**Lipid profile of mouse hearts after transverse aortic constriction, with and without cardiomyocyte-specific iPLA2β deletion (negative ion mode)**

Adult male mice had their transverse aortic arch constricted (transverse aortic constriction, TAC) to impose pressure overload on the left ventricle, or underwent a sham operation, and whole hearts were analysed by untargeted lipidomics. Half of the animals lacked calcium-independent phospholipase A2β (iPLA2β, encoded by Pla2g6) in cardiomyocytes only, through Myh6-Cre-driven deletion of a floxed exon. Cre-negative floxed littermates served as wild-type controls. iPLA2β cleaves a fatty acid from membrane phospholipids, releasing a free fatty acid and a lysophospholipid.

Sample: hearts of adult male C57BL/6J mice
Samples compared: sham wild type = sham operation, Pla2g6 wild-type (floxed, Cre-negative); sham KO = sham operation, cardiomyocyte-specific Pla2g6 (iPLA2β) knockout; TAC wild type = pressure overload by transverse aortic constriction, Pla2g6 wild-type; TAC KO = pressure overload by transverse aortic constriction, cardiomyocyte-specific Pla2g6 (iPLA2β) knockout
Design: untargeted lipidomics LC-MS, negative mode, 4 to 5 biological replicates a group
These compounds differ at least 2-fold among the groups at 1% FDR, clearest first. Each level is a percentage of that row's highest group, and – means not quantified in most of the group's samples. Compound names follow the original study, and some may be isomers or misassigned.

| name | sham wild type | sham KO | TAC wild type | TAC KO |
| --- | --- | --- | --- | --- |
| LPG 16:0 | 100 | 22 | 48 | 16 |
| FA 20:3 | 92 | 100 | 32 | 63 |
| PS 16:0_22:6 | 35 | 44 | 100 | 55 |
| FA 22:5 | 78 | 100 | 29 | 67 |
| LPE 18:0 | 100 | 28 | 64 | 28 |
| LPC 16:0 | 100 | 38 | 72 | 31 |
| PG 16:0_16:0 | 36 | 35 | 100 | 52 |
| PI 18:0_18:1 | 40 | 40 | 100 | 54 |
| LPE 18:1 | 100 | 33 | 83 | 32 |
| FA 20:1 | 76 | 100 | 38 | 50 |
| LPE 16:0 | 100 | 39 | 75 | 35 |
| LPC 18:0 | 100 | 45 | 67 | 37 |
| BMP 18:1_18:2 | 54 | 62 | 100 | 39 |
| PC 16:0_16:1 | 40 | 47 | 100 | 63 |
| LPE 18:2 | 100 | 56 | 67 | 40 |
| LPC 18:1 | 100 | 55 | 84 | 41 |
| LPG 18:2 | 100 | 43 | 76 | 34 |
| PG 18:2_18:2 | 61 | 69 | 100 | 41 |
| FA 20:0 | 74 | 100 | 43 | 55 |
| FA 22:6 | 95 | 100 | 48 | 98 |
| LPC 22:6 | 100 | 68 | 51 | 43 |
| FA 22:4 | 81 | 96 | 45 | 100 |
| LPC 18:2 | 100 | 65 | 78 | 45 |

Lysophospholipids such as LPC 16:0, LPE 18:0 and LPG 16:0 are highest in sham wild-type hearts and lower in both knockout groups, which fits loss of a phospholipase that generates lysolipids. Several diacyl phospholipids (PS 16:0_22:6, PG 16:0_16:0, PI 18:0_18:1) peak in wild-type hearts after constriction. Whole hearts also contain blood, which is rich in lysophosphatidylcholines, and the enzyme is deleted only in cardiomyocytes.